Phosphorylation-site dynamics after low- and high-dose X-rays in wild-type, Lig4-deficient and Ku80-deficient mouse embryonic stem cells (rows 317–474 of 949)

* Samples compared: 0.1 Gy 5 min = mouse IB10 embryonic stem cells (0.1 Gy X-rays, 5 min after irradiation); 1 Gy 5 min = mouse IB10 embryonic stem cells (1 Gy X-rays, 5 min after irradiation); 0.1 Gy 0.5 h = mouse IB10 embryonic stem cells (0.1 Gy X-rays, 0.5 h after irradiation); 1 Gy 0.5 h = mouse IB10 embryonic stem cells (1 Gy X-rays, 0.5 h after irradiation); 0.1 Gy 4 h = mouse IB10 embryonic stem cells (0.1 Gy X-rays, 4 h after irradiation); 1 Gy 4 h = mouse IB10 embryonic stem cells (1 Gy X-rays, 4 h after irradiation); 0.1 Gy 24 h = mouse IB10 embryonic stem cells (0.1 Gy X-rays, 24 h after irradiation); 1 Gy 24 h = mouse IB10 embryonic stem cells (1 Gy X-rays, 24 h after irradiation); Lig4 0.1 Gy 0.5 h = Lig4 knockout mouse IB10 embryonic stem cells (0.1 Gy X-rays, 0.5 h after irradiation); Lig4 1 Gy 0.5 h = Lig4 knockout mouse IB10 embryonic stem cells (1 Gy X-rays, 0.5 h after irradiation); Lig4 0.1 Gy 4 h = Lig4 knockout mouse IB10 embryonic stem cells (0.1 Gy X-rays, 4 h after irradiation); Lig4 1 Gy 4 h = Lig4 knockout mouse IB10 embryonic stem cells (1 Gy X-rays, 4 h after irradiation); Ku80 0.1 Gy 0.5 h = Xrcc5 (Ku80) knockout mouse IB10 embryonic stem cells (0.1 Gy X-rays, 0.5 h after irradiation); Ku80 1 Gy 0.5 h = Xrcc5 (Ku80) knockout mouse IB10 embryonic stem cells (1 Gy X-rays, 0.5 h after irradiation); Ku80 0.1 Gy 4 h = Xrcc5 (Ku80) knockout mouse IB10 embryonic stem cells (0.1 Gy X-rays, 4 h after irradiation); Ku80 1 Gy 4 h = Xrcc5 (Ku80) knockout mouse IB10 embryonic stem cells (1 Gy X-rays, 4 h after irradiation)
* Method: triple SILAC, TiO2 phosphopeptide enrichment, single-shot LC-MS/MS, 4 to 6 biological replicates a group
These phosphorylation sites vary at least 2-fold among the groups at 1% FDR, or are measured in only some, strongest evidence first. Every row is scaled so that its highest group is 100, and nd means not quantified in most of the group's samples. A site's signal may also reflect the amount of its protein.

gene name,site,accession,name,0.1 Gy 5 min,1 Gy 5 min,0.1 Gy 0.5 h,1 Gy 0.5 h,0.1 Gy 4 h,1 Gy 4 h,0.1 Gy 24 h,1 Gy 24 h,Lig4 0.1 Gy 0.5 h,Lig4 1 Gy 0.5 h,Lig4 0.1 Gy 4 h,Lig4 1 Gy 4 h,Ku80 0.1 Gy 0.5 h,Ku80 1 Gy 0.5 h,Ku80 0.1 Gy 4 h,Ku80 1 Gy 4 h
Larp4,S396,UID31573,La-related protein 4,nd,nd,nd,nd,nd,nd,29,37,90,79,84,100,83,84,80,71
Shroom2,S201,UID77684,Protein Shroom2,89,81,94,89,63,89,97,100,50,65,64,58,61,49,61,41
Mark2,S390,UID26429,Serine/threonine-protein kinase MARK2,71,67,78,80,85,70,47,60,88,87,88,92,73,81,96,100
Hnrnpab,S247,UID34307,Heterogeneous nuclear ribonucleoprotein A/B,86,96,100,85,nd,nd,71,76,81,79,58,45,76,77,70,53
Mis18bp1,S635,UID109245,Mis18-binding protein 1,87,81,100,98,99,34,nd,nd,nd,nd,nd,nd,nd,nd,nd,nd
Bop1,S84,UID86252,Ribosome biogenesis protein BOP1,36,41,88,99,81,100,nd,nd,nd,nd,nd,nd,nd,nd,nd,nd
Champ1,S375,UID75017,Chromosome alignment-maintaining phosphoprotein 1,nd,nd,nd,nd,nd,nd,nd,nd,nd,nd,nd,nd,100,13,nd,nd
Mapk1,Y185,UID141078,Mitogen-activated protein kinase 1,60,59,12,15,35,25,49,38,35,16,59,100,73,71,51,85
Eef2,T57,UID62929,Elongation factor 2,30,26,20,26,31,21,14,19,32,42,100,77,43,42,36,51
Rsl1d1,T399,UID139357,Ribosomal L1 domain-containing protein 1,68,73,72,60,83,59,67,73,100,84,82,27,79,83,67,51
Ubap2l,S447,UID50876,Ubiquitin-associated protein 2-like,55,47,49,55,78,53,43,49,74,72,82,70,71,68,83,100
Hdgfrp2,S417,UID33809,Hepatoma-derived growth factor-related protein 2,69,73,nd,nd,44,91,100,85,38,40,51,47,44,47,44,42
Espl1,S1509,UID98736,Separin,67,74,71,60,54,78,100,77,44,46,46,51,49,53,42,51
Nusap1,T323,UID136940,Nucleolar and spindle-associated protein 1,70,76,76,55,69,67,89,100,75,74,57,37,57,58,56,44
Prpf6,S279,UID116972,Pre-mRNA-processing factor 6,nd,nd,46,62,55,32,51,53,77,73,87,97,68,69,87,100
Tmpo,S66,UID119128,"Lamina-associated polypeptide 2, isoforms beta/delta/epsilon/gamma",76,76,93,78,72,100,91,69,50,57,59,31,63,61,49,46
Mon1a,S56,UID2929,Vacuolar fusion protein MON1 homolog A,41,100,21,31,nd,nd,nd,nd,30,31,41,19,37,43,24,37
Kiaa1522,S459,UID5804,Uncharacterized protein KIAA1522,49,50,44,48,57,41,53,55,70,63,79,89,77,87,91,100
Smarca4,T609,UID128294,Transcription activator BRG1,80,100,46,44,33,67,61,67,46,48,30,40,35,28,27,21
Llgl1,S989,UID144550,Lethal(2) giant larvae protein homolog 1,nd,nd,71,95,nd,nd,66,80,nd,nd,nd,nd,46,100,nd,nd
Ddx39a,S40,UID92227,ATP-dependent RNA helicase DDX39A,nd,nd,84,75,13,15,100,94,69,75,62,64,69,69,72,62
Tmpo,S67,UID119129,"Lamina-associated polypeptide 2, isoforms beta/delta/epsilon/gamma",76,76,93,78,72,100,93,69,50,57,59,31,63,61,49,47
Ubp1,S51,UID121789,Upstream-binding protein 1,59,86,nd,nd,20,57,97,100,nd,nd,nd,nd,nd,nd,nd,nd
UID39550,S563,UID39550,Uncharacterized protein C17orf85 homolog,70,84,61,58,56,64,100,76,59,60,56,53,57,59,48,46
Mark2,S566,UID26444,Serine/threonine-protein kinase MARK2,75,100,81,69,65,91,87,72,50,46,52,51,47,45,48,43
Lrba,S994,UID24861,Lipopolysaccharide-responsive and beige-like anchor protein,73,100,53,48,nd,nd,73,60,nd,nd,nd,nd,nd,nd,nd,nd
Mki67,S2934,UID23515,,43,50,nd,nd,65,57,34,41,66,61,72,100,67,51,70,95
Yy1,S120,UID46580,Transcriptional repressor protein YY1,21,21,22,21,20,21,19,19,19,24,100,21,24,20,25,23
Dock6,S878,UID75728,Dedicator of cytokinesis protein 6,nd,nd,41,41,75,39,23,27,nd,nd,nd,nd,56,42,91,100
Foxk1,S229,UID101346,Forkhead box protein K1,96,100,52,42,nd,nd,nd,nd,50,39,nd,nd,48,55,59,75
Enah,S125,UID1480,Protein enabled homolog,28,22,38,53,100,47,26,29,39,54,nd,nd,nd,nd,nd,nd
Arfgef2,S355,UID76196,Brefeldin A-inhibited guanine nucleotide-exchange protein 2,92,82,53,41,47,62,86,100,58,61,nd,nd,42,43,36,33
Espl1,S1320,UID28024,Separin,55,50,47,54,nd,nd,44,45,53,50,52,76,54,56,64,100
Ybx1,S174,UID8090,Nuclease-sensitive element-binding protein 1,68,89,74,65,54,62,100,71,83,61,30,27,42,46,46,64
Rsrc2,S30,UID127366,,100,97,31,45,50,47,59,50,47,46,55,46,50,42,41,47
Zfc3h1,S952,UID84790,,59,50,77,79,93,76,59,65,83,87,85,100,78,75,81,93
Topbp1,S863,UID120876,DNA topoisomerase 2-binding protein 1,84,81,99,85,95,63,93,100,67,72,71,28,65,78,64,47
Tbc1d16,S101,UID76793,,24,100,18,25,25,25,16,23,nd,nd,nd,nd,nd,nd,nd,nd
Mis18bp1,S638,UID109246,Mis18-binding protein 1,85,80,100,81,88,38,nd,nd,nd,nd,nd,nd,nd,nd,nd,nd
Racgap1,S215,UID56425,Rac GTPase-activating protein 1,66,76,94,85,93,44,81,100,83,79,87,35,79,82,65,33
Morc3,S563,UID28758,,54,59,48,45,56,54,100,97,52,51,58,56,50,47,53,54
Rrp15,S11,UID55038,RRP15-like protein,nd,nd,nd,nd,nd,nd,nd,nd,82,100,95,36,93,92,89,64
Spry2,S114,UID126879,Protein sprouty homolog 2,35,20,nd,nd,100,60,nd,nd,nd,nd,nd,nd,nd,nd,nd,nd
Atf7,T53,UID130292,Cyclic AMP-dependent transcription factor ATF-7,49,48,30,28,39,56,100,66,50,23,43,37,30,25,nd,nd
Larp1,S845,UID107185,La-related protein 1,71,96,69,65,65,100,56,48,nd,nd,nd,nd,40,44,33,17
Cfl1,S3,UID18210,Cofilin-1,61,49,72,72,90,72,56,55,87,81,81,100,83,84,85,93
Morc3,S534,UID99463,,67,97,78,54,44,60,100,98,59,56,23,30,52,54,47,32
Foxk1,S427,UID101351,Forkhead box protein K1,34,31,84,79,61,65,47,52,100,59,91,71,73,77,57,66
Ercc6l,S876,UID98630,DNA excision repair protein ERCC-6-like,nd,nd,nd,nd,nd,nd,nd,nd,100,67,79,24,75,58,62,40
Ube2o,S833,UID120839,E2/E3 hybrid ubiquitin-protein ligase UBE2O,nd,nd,nd,nd,97,63,88,100,94,91,90,43,91,98,82,67
Morc3,S537,UID99464,,67,97,78,54,44,60,100,98,59,56,23,30,52,54,47,32
Ctnnd1,T910,UID131973,Catenin delta-1,64,55,100,74,63,87,58,64,44,48,56,53,44,47,52,45
Trp53bp1,S525,UID78426,Tumor suppressor p53-binding protein 1,nd,nd,18,100,nd,nd,nd,nd,nd,nd,nd,nd,29,77,nd,nd
Fanci,T558,UID134383,Fanconi anemia group I protein homolog,57,57,45,76,46,87,63,70,41,100,67,94,43,58,nd,nd
Gtse1,T396,UID64351,G2 and S phase-expressed protein 1,nd,nd,33,40,nd,nd,42,52,37,42,59,71,54,48,60,100
Thrap3,S802,UID47740,Thyroid hormone receptor-associated protein 3,nd,nd,nd,nd,nd,nd,nd,nd,nd,nd,35,68,31,26,63,100
Foxk1,T422,UID134469,Forkhead box protein K1,34,31,84,79,82,89,40,56,100,59,nd,nd,73,77,57,66
Srsf6,S310,UID117840,Serine/arginine-rich splicing factor 6,70,60,51,66,56,53,35,44,67,66,73,100,65,64,89,76
Cobl,S261,UID89771,Protein cordon-bleu,56,100,43,38,29,59,80,64,33,36,39,26,35,38,32,31
Grk5,T485,UID135031,G protein-coupled receptor kinase 5,nd,nd,49,54,39,39,nd,nd,67,66,nd,nd,78,69,55,100
Tbc1d1,S621,UID48389,TBC1 domain family member 1,40,19,nd,nd,nd,nd,nd,nd,nd,nd,76,100,nd,nd,nd,nd
Numa1,T1982,UID62587,,57,48,67,71,78,74,57,64,78,78,71,100,81,72,92,97
Myef2,S16,UID7625,Myelin expression factor 2,47,62,55,100,43,52,48,51,nd,nd,nd,nd,nd,nd,nd,nd
Rai14,T297,UID140132,Ankycorbin,52,31,35,46,100,50,65,73,nd,nd,nd,nd,nd,nd,nd,nd
C2cd5,S293,UID86816,C2 domain-containing protein 5,45,75,23,15,30,49,100,41,nd,nd,nd,nd,nd,nd,nd,nd
Pafah1b2,S2,UID43891,Platelet-activating factor acetylhydrolase IB subunit beta,36,36,36,47,38,64,39,55,53,73,39,100,47,72,52,94
Ahnak,S5536,UID80624,,nd,nd,38,24,nd,nd,48,55,60,61,60,79,83,74,86,100
Tmpo,T354,UID138592,"Lamina-associated polypeptide 2, isoforms beta/delta/epsilon/gamma",71,71,62,53,65,54,61,65,87,80,67,33,100,86,58,46
Add3,S677,UID80183,Gamma-adducin,44,38,37,40,44,35,45,43,47,44,100,52,43,41,48,52
Palb2,S462,UID114671,Partner and localizer of BRCA2,44,55,59,78,54,100,54,70,47,72,63,77,nd,nd,nd,nd
Slc38a4,S49,UID53502,Sodium-coupled neutral amino acid transporter 4,60,60,100,88,100,86,66,67,54,56,46,71,53,59,57,61
Sf3b1,T211,UID134716,Splicing factor 3B subunit 1,55,50,59,70,76,61,46,53,100,84,74,85,78,72,83,92
Sugt1,S11,UID54963,Suppressor of G2 allele of SKP1 homolog,49,58,38,100,57,68,nd,nd,nd,nd,nd,nd,nd,nd,nd,nd
Nek1,S1046,UID14237,Serine/threonine-protein kinase Nek1,93,98,94,90,91,95,98,100,44,63,nd,nd,41,44,nd,nd
Lbr,S103,UID36519,Lamin-B receptor,100,88,92,80,73,79,90,76,68,73,56,41,65,64,51,41
Larp1,S751,UID107175,La-related protein 1,90,89,92,90,80,50,100,77,80,89,82,73,82,77,91,96
Cobl,S819,UID19078,Protein cordon-bleu,100,93,30,42,34,42,nd,nd,62,58,nd,nd,nd,nd,57,74
Sugt1,S10,UID54962,Suppressor of G2 allele of SKP1 homolog,47,58,37,100,59,67,nd,nd,nd,nd,nd,nd,nd,nd,nd,nd
Pola2,T130,UID137303,DNA polymerase alpha subunit B,37,34,46,42,72,71,45,66,nd,nd,nd,nd,nd,nd,64,100
Rasal2,S858,UID90744,,82,100,88,95,81,89,77,67,58,63,52,36,55,59,58,49
Vrk3,S59,UID124092,Inactive serine/threonine-protein kinase VRK3,68,79,80,70,82,100,85,97,68,54,64,35,65,65,60,55
Mdc1,T724,UID204170,Mediator of DNA damage checkpoint protein 1,nd,nd,nd,nd,nd,nd,nd,nd,nd,nd,nd,nd,17,100,nd,nd
Ubxn7,S280,UID102644,UBX domain-containing protein 7,nd,nd,26,30,47,50,100,95,37,36,20,57,27,22,37,39
Pex19,S35,UID44731,Peroxisomal biogenesis factor 19,89,75,100,91,90,52,86,81,81,85,82,50,85,82,75,53
Ahctf1,S1931,UID80495,Protein ELYS,84,94,70,58,59,52,100,76,57,57,54,42,61,61,56,48
Atp2b1,S1155,UID12496,Plasma membrane calcium-transporting ATPase 1,50,51,47,47,49,43,46,51,55,56,56,83,66,62,74,100
Rnf214,S48,UID51094,RING finger protein 214,nd,nd,32,44,100,40,45,43,41,44,nd,nd,47,42,39,34
Rif1,S1528,UID49846,Telomere-associated protein RIF1,nd,nd,nd,nd,nd,nd,60,52,50,51,58,78,54,39,63,100
Sf3b1,T207,UID134715,Splicing factor 3B subunit 1,55,50,59,70,76,61,46,53,100,84,74,80,76,69,83,92
Rasal2,S861,UID90745,,82,100,88,95,81,89,77,67,58,63,52,36,55,59,58,49
Srsf5,S118,UID41281,Serine/arginine-rich splicing factor 5,81,100,66,62,52,72,76,69,71,70,64,50,nd,nd,56,41
Kmt2b,S941,UID100083,Histone-lysine N-methyltransferase,67,73,100,82,50,70,82,65,46,44,40,39,52,47,42,39
Rptor,S722,UID6125,Regulatory-associated protein of mTOR,89,100,52,62,43,66,68,61,nd,nd,nd,nd,nd,nd,45,39
Nup133,S27,UID111749,Nuclear pore complex protein Nup133,65,72,81,66,100,64,48,54,73,71,69,30,62,50,57,42
Casp8ap2,S1516,UID16692,CASP8-associated protein 2,nd,nd,nd,nd,nd,nd,nd,nd,66,53,100,67,29,25,85,60
Ctnnd1,T863,UID131980,Catenin delta-1,70,57,86,62,79,100,70,75,45,50,60,63,67,45,59,53
Tex2,S265,UID120799,Testis-expressed sequence 2 protein,53,49,37,39,49,37,100,71,nd,nd,nd,nd,nd,nd,nd,nd
Tpd52l2,S5,UID7775,Tumor protein D54,nd,nd,61,100,67,69,34,36,nd,nd,75,62,nd,nd,nd,nd
Kat6b,S356,UID106357,Histone acetyltransferase KAT6B,37,43,26,24,28,30,100,44,27,24,nd,nd,22,23,nd,nd
Aebp2,S21,UID80297,Zinc finger protein AEBP2,72,75,97,90,98,100,93,90,35,40,79,86,73,94,82,82
Map1b,S1271,UID108066,Microtubule-associated protein 1B,75,76,100,86,99,57,57,56,92,78,72,31,84,63,50,52
Zbtb44,S161,UID5112,Zinc finger and BTB domain-containing protein 44,48,44,51,52,60,49,46,52,89,75,92,80,100,75,80,84
Grb10,S96,UID174428,Growth factor receptor-bound protein 10,71,99,26,32,nd,nd,100,71,nd,nd,nd,nd,nd,nd,46,39
Mum1,S118,UID39013,PWWP domain-containing protein MUM1,nd,nd,nd,nd,nd,nd,nd,nd,25,83,24,58,37,100,50,94
Dmrt1,S84,UID22069,Doublesex- and mab-3-related transcription factor 1,nd,nd,32,47,nd,nd,nd,nd,98,100,62,73,71,59,80,99
Tcea1,S97,UID112781,Transcription elongation factor A protein 1,53,57,55,95,41,92,84,89,51,85,57,92,55,100,48,89
Mdc1,S976,UID26096,Mediator of DNA damage checkpoint protein 1,nd,nd,nd,nd,nd,nd,nd,nd,32,100,20,70,25,93,nd,nd
UID80703,S184,UID80703,Ashwin,nd,nd,100,97,70,84,78,87,59,69,69,48,63,71,53,43
Fanci,S555,UID100787,Fanconi anemia group I protein homolog,59,57,45,77,44,87,64,70,41,100,67,94,43,58,nd,nd
Maf1,S75,UID37167,Repressor of RNA polymerase III transcription MAF1 homolog,49,45,34,30,38,33,100,61,38,32,39,43,34,41,66,63
Kmt2b,S520,UID100107,Histone-lysine N-methyltransferase,38,39,nd,nd,97,100,59,77,80,57,54,99,nd,nd,80,87
Slc23a2,S81,UID126381,Solute carrier family 23 member 2,55,46,46,60,72,61,64,53,70,69,68,100,60,60,71,95
Sorbs1,S1209,UID26613,Sorbin and SH3 domain-containing protein 1,nd,nd,49,36,39,27,86,100,nd,nd,nd,nd,nd,nd,nd,nd
Vrk3,S55,UID124091,Inactive serine/threonine-protein kinase VRK3,71,79,83,75,85,100,86,99,71,61,64,36,67,71,57,56
Dlgap5,S620,UID73681,Disks large-associated protein 5,81,100,nd,nd,nd,nd,80,89,98,88,86,52,nd,nd,72,45
U2surp,S67,UID49371,U2 snRNP-associated SURP motif-containing protein,60,51,45,60,61,57,40,54,78,72,73,91,68,63,79,100
Map2,S1783,UID37389,Microtubule-associated protein 2,nd,nd,63,62,56,35,39,46,74,79,100,72,83,72,90,93
Arhgap35,S589,UID11452,Rho GTPase-activating protein 35,30,23,nd,nd,55,50,nd,nd,58,64,nd,nd,53,49,69,100
Cfl2,S3,UID18217,Cofilin-2,60,48,62,57,71,61,50,56,80,77,nd,nd,78,90,93,100
Zwint,S216,UID54849,ZW10 interactor,62,47,50,59,53,52,44,44,59,80,74,77,75,81,70,100
Lrba,S1245,UID95591,Lipopolysaccharide-responsive and beige-like anchor protein,100,96,51,53,51,57,80,61,nd,nd,35,46,44,44,nd,nd
Ndc1,S473,UID110380,Nucleoporin NDC1,69,69,75,72,86,66,71,80,100,90,87,41,90,81,69,52
Ranbp2,S1101,UID55814,E3 SUMO-protein ligase RanBP2,67,89,60,64,50,60,100,85,51,60,53,50,50,44,44,39
Espl1,S1504,UID28021,Separin,61,56,69,73,83,83,49,55,64,65,65,86,64,72,74,100
Epb41l2,S86,UID27570,Band 4.1-like protein 2,nd,nd,21,30,nd,nd,21,22,62,100,30,34,nd,nd,64,85
Nup98,S1063,UID75197,Nuclear pore complex protein Nup98-Nup96,84,94,62,70,41,56,92,100,74,74,88,67,72,83,49,62
Ranbp10,S490,UID49998,Ran-binding protein 10,76,100,nd,nd,nd,nd,82,73,58,55,54,30,60,54,41,25
Spice1,S769,UID123306,Spindle and centriole-associated protein 1,90,100,65,69,66,43,75,72,65,65,56,45,61,71,64,56
Spry2,S111,UID126878,Protein sprouty homolog 2,35,20,nd,nd,100,60,nd,nd,nd,nd,nd,nd,nd,nd,nd,nd
Ube4b,S31,UID55848,Ubiquitin conjugation factor E4 B,55,53,51,46,67,63,100,76,42,44,46,45,53,49,51,51
Tex2,S269,UID120800,Testis-expressed sequence 2 protein,56,59,37,39,54,39,100,71,nd,nd,nd,nd,nd,nd,nd,nd
Mllt4,S1755,UID9656,Afadin,91,91,88,79,80,92,100,86,79,96,98,37,85,94,69,62
Tra2b,S97,UID114027,Transformer-2 protein homolog beta,38,31,53,56,nd,nd,44,53,65,75,63,100,69,64,nd,nd
Pdcd11,S1470,UID115179,Protein RRP5 homolog,87,100,84,89,72,71,87,63,71,67,69,45,85,83,70,65
Dcaf6,S673,UID91978,DDB1- and CUL4-associated factor 6,61,57,66,61,55,54,64,63,nd,nd,100,93,73,65,67,50
Msh6,S285,UID38812,DNA mismatch repair protein Msh6,58,44,64,75,100,78,55,71,nd,nd,nd,nd,nd,nd,nd,nd
Vps13b,S998,UID96957,Vacuolar protein sorting-associated protein 13B,82,43,100,70,100,67,84,96,nd,nd,nd,nd,nd,nd,nd,nd
Ankrd11,S838,UID10642,,42,28,nd,nd,nd,nd,nd,nd,98,97,nd,nd,96,100,71,92
Adam17,S794,UID9330,Disintegrin and metalloproteinase domain-containing protein 17,37,35,60,64,100,66,41,52,41,47,51,50,48,46,56,60
Gapvd1,S902,UID32108,GTPase-activating protein and VPS9 domain-containing protein 1,92,100,78,65,46,60,74,59,47,63,53,61,52,49,43,50
Utf1,S128,UID49329,Undifferentiated embryonic cell transcription factor 1,69,72,90,88,100,61,85,100,71,74,75,43,78,74,70,50
Shroom2,S198,UID77682,Protein Shroom2,90,86,82,97,60,81,99,100,51,67,62,66,61,49,61,40
Tmem63b,S111,UID161977,CSC1-like protein 2,46,32,45,40,71,62,100,82,35,38,46,53,42,37,nd,nd
Tmem63b,S113,UID161978,CSC1-like protein 2,45,32,nd,nd,nd,nd,100,84,35,37,46,52,39,36,nd,nd
Bop1,S11,UID15539,Ribosome biogenesis protein BOP1,61,49,51,61,68,68,48,52,68,62,72,89,67,61,83,100
Ahnak,S136,UID9958,,38,33,23,22,52,40,90,100,49,43,43,48,63,49,50,47
Apex1,S18,UID11025,DNA-(apurinic or apyrimidinic site) lyase,80,97,62,68,58,87,100,81,56,56,51,49,54,65,47,48
Ndrg2,T348,UID136626,Protein NDRG2,69,43,61,71,78,44,75,69,84,83,86,100,80,70,97,93
Ube2o,S836,UID120840,E2/E3 hybrid ubiquitin-protein ligase UBE2O,88,94,82,90,95,62,87,100,92,90,84,40,86,96,81,64
Utf1,S174,UID120049,Undifferentiated embryonic cell transcription factor 1,63,71,82,61,84,88,83,100,60,64,72,38,61,48,58,46
Kif1b,S1008,UID106725,Kinesin-like protein KIF1B,56,55,70,53,69,100,66,68,53,48,56,60,60,61,50,59
Rrs1,S56,UID55035,Ribosome biogenesis regulatory protein homolog,100,75,91,96,85,85,51,41,nd,nd,nd,nd,nd,nd,94,82
Nolc1,T610,UID133200,,68,65,92,77,100,59,70,80,84,82,79,38,84,86,71,50
Slc43a2,S297,UID52901,Large neutral amino acids transporter small subunit 4,nd,nd,55,64,44,78,100,93,84,75,76,95,73,79,75,82
Bcl2l14,S44,UID15080,Apoptosis facilitator Bcl-2-like protein 14,65,45,100,78,93,75,61,62,58,63,nd,nd,40,55,53,65
Myo18a,S740,UID39213,Unconventional myosin-XVIIIa,nd,nd,nd,nd,100,98,33,33,nd,nd,nd,nd,nd,nd,nd,nd
Cobl,S1121,UID19080,Protein cordon-bleu,71,78,40,57,59,67,85,73,77,78,74,95,72,68,83,100
Clspn,S823,UID89619,Claspin,73,75,nd,nd,81,100,88,77,45,48,80,83,47,40,68,52